## Proteins in human frontal cortex from non-demented donors, Alzheimer's disease and cerebral amyloid angiopathy

Post-mortem frontal cortex from brain-bank donors was homogenised and analysed by label-free proteomics. Non-demented controls had Braak neurofibrillary stages 0–3 and the Alzheimer's disease cases stages 4–6. Cerebral amyloid angiopathy is a condition in which amyloid-beta builds up in the walls of cerebral blood vessels.

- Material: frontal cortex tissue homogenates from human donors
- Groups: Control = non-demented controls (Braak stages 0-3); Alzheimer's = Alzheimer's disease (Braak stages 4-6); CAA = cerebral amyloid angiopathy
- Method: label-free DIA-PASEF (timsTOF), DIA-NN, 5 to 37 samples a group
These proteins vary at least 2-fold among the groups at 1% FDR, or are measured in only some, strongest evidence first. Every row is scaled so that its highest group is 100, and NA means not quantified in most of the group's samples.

| Symbol | Protein name | Control | Alzheimer's | CAA |
| --- | --- | --- | --- | --- |
| MT3 | Metallothionein-3 | 69 | 16 | 100 |
| ICAM1 | Intercellular adhesion molecule 1 | 25 | 62 | 100 |
| COX6A1 | Cytochrome c oxidase subunit 6A1, mitochondrial | 44 | 100 | 38 |
| C17orf78 | Uncharacterized protein C17orf78 | 48 | 100 | 46 |
| RALB | Ras-related protein Ral-B | 47 | 100 | 53 |
| A0A1B0GUL7 | Protein kinase domain-containing protein | 40 | 100 | 44 |
| NECAB1 | N-terminal EF-hand calcium-binding protein 1 | 100 | 59 | 32 |
| FDX2 | Ferredoxin-2, mitochondrial | 100 | 55 | 37 |
| TTC39C | Tetratricopeptide repeat protein 39C | 100 | 56 | 28 |
| YWHAZ | 14-3-3 protein zeta/delta | 100 | 48 | 58 |
| GJA1 | Gap junction alpha-1 protein | 43 | 100 | 90 |
| SMAP1 | Stromal membrane-associated protein 1 | 100 | 48 | 39 |
| FBP1 | Fructose-1,6-bisphosphatase 1 | 35 | 73 | 100 |
| DUSP3 | Dual specificity protein phosphatase 3 | 100 | 51 | 31 |
| P2RX7 | P2X purinoceptor 7 | 98 | 100 | 12 |
| YWHAB | 14-3-3 protein beta/alpha | 100 | 38 | 46 |
| TGM2 | Protein-glutamine gamma-glutamyltransferase 2 | 100 | 47 | 35 |
| CD44 | CD44 antigen | 38 | 65 | 100 |
| APCS | Serum amyloid P-component | 28 | 62 | 100 |
| AP3S1 | AP-3 complex subunit sigma-1 | 100 | 49 | 34 |
| YWHAG | 14-3-3 protein gamma | 100 | 41 | 43 |
| AHNAK | Neuroblast differentiation-associated protein AHNAK | 45 | 75 | 100 |
| GMPR | GMP reductase 1 | 42 | 71 | 100 |
| SCAI | Protein SCAI | 100 | 69 | 33 |
| KIAA0513 | Uncharacterized protein KIAA0513 | 100 | 55 | 35 |
| TXN2 | Thioredoxin, mitochondrial | 69 | 100 | 42 |
| PDXK | Pyridoxal kinase | 100 | 57 | 25 |
| SMYD5 | Protein-lysine N-trimethyltransferase SMYD5 | 100 | 51 | 31 |
| H2AZ1/H2AZ2 | Histone H2A.Z | 29 | 46 | 100 |
| VGF | Neurosecretory protein VGF | 100 | 42 | 43 |
| FAM107A | Actin-associated protein FAM107A | 35 | 68 | 100 |
| PPME1 | Protein phosphatase methylesterase 1 | 100 | 50 | 26 |
| STXBP1 | Syntaxin-binding protein 1 | 100 | 66 | 41 |
| OTUB1 | Ubiquitin thioesterase OTUB1 | 100 | 53 | 30 |
| ATP4A | Potassium-transporting ATPase alpha chain 1 | 63 | 30 | 100 |
| FARSB | Phenylalanine--tRNA ligase beta subunit | 100 | 58 | 40 |
| CORO1A | Coronin-1A | 100 | 55 | 45 |
| PRKRA | Interferon-inducible double-stranded RNA-dependent protein kinase activator A | 100 | 75 | 25 |
| CLUH | Clustered mitochondria protein homolog | 100 | 57 | 30 |
| TSTD1 | Thiosulfate:glutathione sulfurtransferase | 100 | 33 | 60 |
| MICOS13 | MICOS complex subunit MIC13 | 78 | 34 | 100 |
| HAPLN2 | Hyaluronan and proteoglycan link protein 2 | 42 | 97 | 100 |
| HSCB | Iron-sulfur cluster co-chaperone protein HscB | 100 | 53 | 43 |
| GLIPR2 | Golgi-associated plant pathogenesis-related protein 1 | 49 | 100 | 64 |
| NDUFC1 | NADH dehydrogenase [ubiquinone] 1 subunit C1, mitochondrial | 74 | 100 | 41 |
| COMMD4 | COMM domain-containing protein 4 | 100 | 38 | 40 |
| HSP90AB1 | Heat shock protein HSP 90-beta | 100 | 54 | 34 |
| ALOX5 | Polyunsaturated fatty acid 5-lipoxygenase | 23 | 19 | 100 |
| ANXA2 | Annexin A2 | 34 | 51 | 100 |
| MAP6D1 | MAP6 domain-containing protein 1 | 48 | 100 | 39 |
| ATL1 | Atlastin-1 | 100 | 66 | 40 |
| STK39 | STE20/SPS1-related proline-alanine-rich protein kinase | 54 | 100 | 39 |
| YWHAH | 14-3-3 protein eta | 100 | 49 | 47 |
| PHYHIP | Phytanoyl-CoA hydroxylase-interacting protein | 100 | 49 | 27 |
| PPP2R5B | Serine/threonine-protein phosphatase 2A 56 kDa regulatory subunit beta isoform | 100 | 45 | 34 |
| PICK1 | PRKCA-binding protein | 100 | 64 | 32 |
| LSM3 | U6 snRNA-associated Sm-like protein LSm3 | 57 | 40 | 100 |
| PPM1F | Protein phosphatase 1F | 100 | 67 | 40 |
| FAIM2 | Protein lifeguard 2 | 52 | 100 | 40 |
| RPS25 | Small ribosomal subunit protein eS25 | 64 | 41 | 100 |
| PRRT2 | Proline-rich transmembrane protein 2 | 99 | 47 | 100 |
| SMAP2 | Stromal membrane-associated protein 2 | 100 | 54 | 46 |
| MOCS2 | Molybdopterin synthase sulfur carrier subunit | 76 | 45 | 100 |
| XRCC5 | X-ray repair cross-complementing protein 5 | 100 | 39 | 26 |
| SNRPF | Small nuclear ribonucleoprotein F | 85 | 48 | 100 |
| COMMD3 | COMM domain-containing protein 3 | 100 | 59 | 40 |
| HTRA1 | Serine protease HTRA1 | 39 | 58 | 100 |
| MDK | Midkine | 41 | 100 | 76 |
| CHMP7 | Charged multivesicular body protein 7 | 95 | 42 | 100 |
| PHYHIPL | Phytanoyl-CoA hydroxylase-interacting protein-like | 100 | 67 | 45 |
| NIT1 | Deaminated glutathione amidase | 100 | 69 | 47 |
| ARHGAP26 | Rho GTPase-activating protein 26 | 100 | 60 | 41 |
| HLA-DRA | HLA class II histocompatibility antigen, DR alpha chain | 45 | 100 | 68 |
| VTA1 | Vacuolar protein sorting-associated protein VTA1 homolog | 100 | 46 | 52 |
| PDE1B | Dual specificity calcium/calmodulin-dependent 3',5'-cyclic nucleotide phosphodiesterase 1B | 100 | 58 | 34 |
| MCM7 | DNA replication licensing factor MCM7 | 45 | 100 | NA |
| RFK | Riboflavin kinase | 100 | 65 | 44 |
| HNRNPLL | Heterogeneous nuclear ribonucleoprotein L-like | 100 | 49 | 23 |
| RAB3GAP2 | Rab3 GTPase-activating protein non-catalytic subunit | 72 | 100 | 22 |
| GCHFR | GTP cyclohydrolase 1 feedback regulatory protein | 46 | 71 | 100 |
| GABRB2 | Gamma-aminobutyric acid receptor subunit beta-2 | 83 | 100 | 39 |
| NCK2 | Cytoplasmic protein NCK2 | 100 | 52 | 44 |
| EHD3 | EH domain-containing protein 3 | 100 | 55 | 40 |
| BAG3 | BAG family molecular chaperone regulator 3 | 48 | 67 | 100 |
| INPP4A | Inositol polyphosphate-4-phosphatase type I A | 100 | 47 | 40 |
| UCHL5 | Ubiquitin carboxyl-terminal hydrolase isozyme L5 | 100 | 37 | 55 |
| IDH3G | Isocitrate dehydrogenase [NAD] subunit gamma, mitochondrial | 100 | 66 | 47 |
| ACAP2 | Arf-GAP with coiled-coil, ANK repeat and PH domain-containing protein 2 | 100 | 62 | 49 |
| CPVL | Probable serine carboxypeptidase CPVL | 40 | 60 | 100 |
| CCK | Cholecystokinin | 100 | 43 | 97 |
| MAP2K1 | Dual specificity mitogen-activated protein kinase kinase 1 | 100 | 65 | 39 |
| PSMB6 | Proteasome subunit beta type-6 | 69 | 47 | 100 |
| DDX1 | ATP-dependent RNA helicase DDX1 | 100 | 39 | 33 |
| DNM1L | Dynamin-1-like protein | 100 | 70 | 45 |
| PGGT1B | Geranylgeranyl transferase type-1 subunit beta | 100 | 64 | 42 |
| TBCB | Tubulin-folding cofactor B | 100 | 56 | 47 |
| CARM1 | Histone-arginine methyltransferase CARM1 | 100 | 59 | 44 |
| SCIN | Scinderin | 39 | 69 | 100 |
| CYRIA | CYFIP-related Rac1 interactor A | 100 | 59 | 43 |
| AGPAT4 | 1-acyl-sn-glycerol-3-phosphate acyltransferase delta | 100 | 71 | 24 |
| C4A | Complement C4-A | 43 | 66 | 100 |
| RDH13 | Retinol dehydrogenase 13 | 100 | 56 | 50 |
| GFAP | Glial fibrillary acidic protein | 43 | 54 | 100 |
| PLCL2 | Inactive phospholipase C-like protein 2 | 100 | 54 | 44 |
| MYADM | Myeloid-associated differentiation marker | 49 | 100 | 63 |
| CD109 | CD109 antigen | 44 | 69 | 100 |
| VIPAS39 | Spermatogenesis-defective protein 39 homolog | 100 | 75 | 37 |
| PITPNC1 | Cytoplasmic phosphatidylinositol transfer protein 1 | 100 | 69 | 37 |
| HACE1 | E3 ubiquitin-protein ligase HACE1 | 100 | 47 | 27 |
| AP3B2 | AP-3 complex subunit beta-2 | 100 | 58 | 48 |
| VARS1 | Valine--tRNA ligase | 100 | 62 | 45 |
| WDR13 | WD repeat-containing protein 13 | 100 | 67 | 38 |
| G3BP2 | Ras GTPase-activating protein-binding protein 2 | 100 | 55 | 39 |
| GUSB | Beta-glucuronidase | 58 | 46 | 100 |
| MAPK10 | Mitogen-activated protein kinase 10 | 100 | 45 | 40 |
| XRCC6 | X-ray repair cross-complementing protein 6 | 100 | 42 | 28 |
| LRPPRC | Leucine-rich PPR motif-containing protein, mitochondrial | 100 | 54 | 47 |
| SHISA4 | Protein shisa-4 | 70 | 41 | 100 |
| GLS | Glutaminase kidney isoform, mitochondrial | 100 | 76 | 41 |
| HMOX2 | Heme oxygenase 2 | 100 | 55 | 46 |
| GLRX5 | Glutaredoxin-related protein 5, mitochondrial | 100 | 91 | 43 |
| PDPK1 | 3-phosphoinositide-dependent protein kinase 1 | 100 | 65 | 35 |
| DIS3L2 | DIS3-like exonuclease 2 | 100 | 60 | 44 |
| CADPS | Calcium-dependent secretion activator 1 | 100 | 69 | 42 |
| CKB | Creatine kinase B-type | 100 | 44 | 30 |
| VPS29 | Vacuolar protein sorting-associated protein 29 | 100 | 68 | 33 |
| CLVS1 | Clavesin-1 | 100 | 65 | 46 |
| OGDHL | 2-oxoglutarate dehydrogenase-like, mitochondrial | 100 | 82 | 43 |
| MECP2 | Methyl-CpG-binding protein 2 | 45 | 61 | 100 |
| KIF1A | Kinesin-like protein KIF1A | 100 | 55 | 48 |
| GORASP2 | Golgi reassembly-stacking protein 2 | 100 | 43 | 40 |
| DBNL | Drebrin-like protein | 100 | 64 | 48 |
| YBX1 | Y-box-binding protein 1 | 47 | 100 | 88 |
| LARS2 | Leucine--tRNA ligase, mitochondrial | 100 | 80 | 35 |
| GATC | Glutamyl-tRNA(Gln) amidotransferase subunit C, mitochondrial | 100 | 53 | 43 |
| LONP1 | Lon protease homolog, mitochondrial | 100 | 67 | 44 |
| PRKDC | DNA-dependent protein kinase catalytic subunit | 100 | 50 | 36 |
| WDFY1 | WD repeat and FYVE domain-containing protein 1 | 100 | 65 | 44 |
| POR | NADPH--cytochrome P450 reductase | 100 | 58 | 39 |
| PIP4K2B | Phosphatidylinositol 5-phosphate 4-kinase type-2 beta | 100 | 80 | 40 |
| DHRS4 | Dehydrogenase/reductase SDR family member 4 | 64 | 49 | 100 |
| RABGGTA | Geranylgeranyl transferase type-2 subunit alpha | 100 | 62 | 48 |
| STRBP | Spermatid perinuclear RNA-binding protein | 48 | 36 | 100 |
| CYP4F11 | Cytochrome P450 4F11 | 39 | 55 | 100 |
| CSE1L | Exportin-2 | 100 | 53 | 49 |
| PIGR | Polymeric immunoglobulin receptor | 59 | 35 | 100 |
| HMGCS1 | Hydroxymethylglutaryl-CoA synthase, cytoplasmic | 100 | 63 | 35 |
| ROCK2 | Rho-associated protein kinase 2 | 100 | 73 | 49 |
| RAP1GDS1 | Rap1 GTPase-GDP dissociation stimulator 1 | 100 | 58 | 47 |
| CACNA1C | Voltage-dependent L-type calcium channel subunit alpha-1C | 79 | 100 | 41 |
| MAP2K4 | Dual specificity mitogen-activated protein kinase kinase 4 | 100 | 70 | 45 |
| EFHD1 | EF-hand domain-containing protein D1 | 44 | 60 | 100 |
| TNPO2 | Transportin-2 | 100 | 84 | 37 |
| NUDT9 | ADP-ribose pyrophosphatase, mitochondrial | 100 | 48 | 48 |
| GCLC | Glutamate--cysteine ligase catalytic subunit | 100 | 66 | 42 |
| FBLN1 | Fibulin-1 | 39 | 49 | 100 |
| GDAP1L1 | Ganglioside-induced differentiation-associated protein 1-like 1 | 100 | 73 | 39 |
| AARS1 | Alanine--tRNA ligase, cytoplasmic | 100 | 59 | 42 |
| PPIL3 | Peptidyl-prolyl cis-trans isomerase-like 3 | 100 | 63 | 46 |
| MSMO1 | Methylsterol monooxygenase 1 | 60 | 100 | 43 |
| ENPP6 | Glycerophosphocholine cholinephosphodiesterase ENPP6 | 38 | 64 | 100 |
| GNL1 | Guanine nucleotide-binding protein-like 1 | 100 | 62 | 46 |
| PREP | Prolyl endopeptidase | 100 | 81 | 47 |
| LRRC40 | Leucine-rich repeat-containing protein 40 | 100 | 56 | 45 |
| PVALB | Parvalbumin alpha | 47 | 51 | 100 |
| SCFD2 | Sec1 family domain-containing protein 2 | 72 | 100 | 43 |
| NUDT2 | Bis(5'-nucleosyl)-tetraphosphatase [asymmetrical] | 100 | 79 | 46 |
| ATIC | Bifunctional purine biosynthesis protein ATIC | 100 | 63 | 48 |
| HTT | Huntingtin | 100 | 79 | 46 |
| PTGES3 | Prostaglandin E synthase 3 | 100 | 50 | 49 |
| USP9X | Ubiquitin carboxyl-terminal hydrolase 9X | 100 | 64 | 47 |
| S100A13 | Protein S100-A13 | 46 | 62 | 100 |
| PTCD3 | Small ribosomal subunit protein mS39 | 100 | 71 | 42 |
| RAP1GAP | Rap1 GTPase-activating protein 1 | 100 | 67 | 42 |
| S100A6 | Protein S100-A6 | 43 | 41 | 100 |
| BRSK1 | Serine/threonine-protein kinase BRSK1 | 77 | 100 | 48 |
| TXNDC9 | Thioredoxin domain-containing protein 9 | 100 | 61 | 48 |
| APOE | Apolipoprotein E | 45 | 45 | 100 |
| TMEM94 | Transmembrane protein 94 | 84 | 100 | 34 |
| EIF5 | Eukaryotic translation initiation factor 5 | 100 | 65 | 40 |
| CPM | Carboxypeptidase M | 43 | 52 | 100 |
| PSMD10 | 26S proteasome non-ATPase regulatory subunit 10 | 100 | 68 | 38 |
| CES1 | Liver carboxylesterase 1 | 37 | 55 | 100 |
| COX7C | Cytochrome c oxidase subunit 7C, mitochondrial | 65 | 31 | 100 |
| SACM1L | Phosphatidylinositol-3-phosphatase SAC1 | 100 | 63 | 39 |
| RNASE1 | Ribonuclease pancreatic | 76 | 100 | 47 |
| PIN1 | Peptidyl-prolyl cis-trans isomerase NIMA-interacting 1 | 100 | 64 | 41 |
| S100A10 | Protein S100-A10 | 44 | 53 | 100 |
| SCFD1 | Sec1 family domain-containing protein 1 | 100 | 67 | 47 |
| SLC6A7 | Sodium-dependent proline transporter | 70 | 100 | 40 |
| FSD1 | Fibronectin type III and SPRY domain-containing protein 1 | 100 | 53 | 43 |
| VPS35 | Vacuolar protein sorting-associated protein 35 | 100 | 78 | 47 |
| LTF | Lactotransferrin | 43 | 92 | 100 |
| DSTN | Destrin | 100 | 79 | 44 |
| USP4 | Ubiquitin carboxyl-terminal hydrolase 4 | 100 | 58 | 48 |
| TBCD | Tubulin-specific chaperone D | 100 | 56 | 42 |
| GAD2 | Glutamate decarboxylase 2 | 100 | 92 | 50 |
| CKM | Creatine kinase M-type | 100 | 61 | 33 |
| NUDT4 | Diphosphoinositol polyphosphate phosphohydrolase 2 | 100 | 61 | 46 |
| FAM98B | Protein FAM98B | 100 | 49 | 48 |
| CDK5RAP3 | CDK5 regulatory subunit-associated protein 3 | 100 | 47 | 69 |
| DNM3 | Dynamin-3 | 100 | 54 | 48 |
| ARIH1 | E3 ubiquitin-protein ligase ARIH1 | 100 | 64 | 49 |
| SVIP | Small VCP/p97-interacting protein | 67 | 49 | 100 |
| STUB1 | E3 ubiquitin-protein ligase CHIP | 100 | 68 | 47 |
| SCN1A | Sodium channel protein type 1 subunit alpha | 80 | 100 | 40 |
| HNRNPH1 | Heterogeneous nuclear ribonucleoprotein H | 100 | 63 | 46 |
| PRELP | Prolargin | 37 | 61 | 100 |
| SNRK | SNF-related serine/threonine-protein kinase | 72 | 100 | 48 |
| Mgu | Uroporphyrinogen-III synthase | 100 | 68 | 50 |
| VPS13D | Intermembrane lipid transfer protein VPS13D | 100 | 92 | 49 |
| MT-ND5 | NADH-ubiquinone oxidoreductase chain 5 | 75 | 100 | 48 |
| DNM1 | Dynamin-1 | 100 | 67 | 49 |
| XPO1 | Exportin-1 | 100 | 55 | 39 |
| COPE | Coatomer subunit epsilon | 100 | 86 | 46 |
| LGI2 | Leucine-rich repeat LGI family member 2 | NA | 100 | 42 |
| PHPT1 | 14 kDa phosphohistidine phosphatase | 100 | 69 | 43 |
| PRKAR1B | cAMP-dependent protein kinase type I-beta regulatory subunit | 100 | 67 | 50 |
| COL6A1 | Collagen alpha-1(VI) chain | 48 | 67 | 100 |
| PPIL1 | Peptidyl-prolyl cis-trans isomerase-like 1 | 100 | 71 | 44 |
| TARDBP | TAR DNA-binding protein 43 | 100 | 67 | 42 |
| UBA6 | Ubiquitin-like modifier-activating enzyme 6 | 100 | 61 | 50 |
| FMR1 | Fragile X messenger ribonucleoprotein 1 | 100 | 76 | 45 |
| F8A1 | 40-kDa huntingtin-associated protein | 100 | 77 | 45 |
| OSBP2 | Oxysterol-binding protein 2 | 100 | 75 | 45 |
| SARM1 | NAD(+) hydrolase SARM1 | 100 | 76 | 49 |
| GPRC5B | G-protein coupled receptor family C group 5 member B | 57 | 49 | 100 |
| GUK1 | Guanylate kinase | 100 | 79 | 47 |
| FBXO2 | F-box only protein 2 | 100 | 75 | 47 |
| HNRNPUL2 | Heterogeneous nuclear ribonucleoprotein U-like protein 2 | 100 | 69 | 43 |
| HNRNPA1 | Heterogeneous nuclear ribonucleoprotein A1 | 100 | 59 | 35 |
| COL1A1 | Collagen alpha-1(I) chain | 46 | 92 | 100 |
| WDR1 | WD repeat-containing protein 1 | 100 | 70 | 47 |
| INPP4B | Inositol polyphosphate 4-phosphatase type II | 100 | 80 | 49 |
| ASMTL | Probable bifunctional dTTP/UTP pyrophosphatase/methyltransferase protein | 100 | 67 | 44 |
| CPT2 | Carnitine O-palmitoyltransferase 2, mitochondrial | 100 | 96 | 48 |
| ACSF2 | Medium-chain acyl-CoA ligase ACSF2, mitochondrial | 89 | 100 | 49 |
| STK38L | Serine/threonine-protein kinase 38-like | 100 | 63 | 49 |
| CTSC | Dipeptidyl peptidase 1 | 50 | 58 | 100 |
| USP32 | Ubiquitin carboxyl-terminal hydrolase 32 | 100 | 75 | 49 |
| TBC1D15 | TBC1 domain family member 15 | 100 | 68 | 43 |
| PHLDB1 | Pleckstrin homology-like domain family B member 1 | 45 | 68 | 100 |
| LINGO2 | Leucine-rich repeat and immunoglobulin-like domain-containing nogo receptor-interacting protein 2 | 77 | 47 | 100 |
| HP | Haptoglobin | 48 | 75 | 100 |
| TTPAL | Alpha-tocopherol transfer protein-like | 100 | 87 | 46 |
| VIM | Vimentin | 46 | 59 | 100 |
| PDE1C | Dual specificity calcium/calmodulin-dependent 3',5'-cyclic nucleotide phosphodiesterase 1C | 100 | 64 | 46 |
| ISG15 | Ubiquitin-like protein ISG15 | 100 | 67 | 44 |
| HNRNPA2B1 | Heterogeneous nuclear ribonucleoproteins A2/B1 | 100 | 57 | 49 |
| MRPS34 | Small ribosomal subunit protein mS34 | 100 | 83 | 48 |
| PHYHD1 | Phytanoyl-CoA dioxygenase domain-containing protein 1 | 100 | 93 | 48 |
| DEFA1/DEFA3 | Neutrophil defensin 1 | 83 | 49 | 100 |
| PMP2 | Myelin P2 protein | 47 | 65 | 100 |
| RAB8A | Ras-related protein Rab-8A | 49 | 56 | 100 |

The 14-3-3 isoforms zeta, beta and gamma and the neurosecretory protein VGF are highest in controls, consistent with synaptic and neuronal loss in disease. Serum amyloid P component, CD44, ICAM1 and histone H2A.Z peak in amyloid angiopathy, with Alzheimer's disease intermediate, a pattern that fits amyloid deposition, vascular inflammation and reactive glia. Metallothionein-3 is lowest in Alzheimer's disease, and connexin-43 (GJA1), an astrocyte gap-junction protein, is higher in both disease groups than in controls.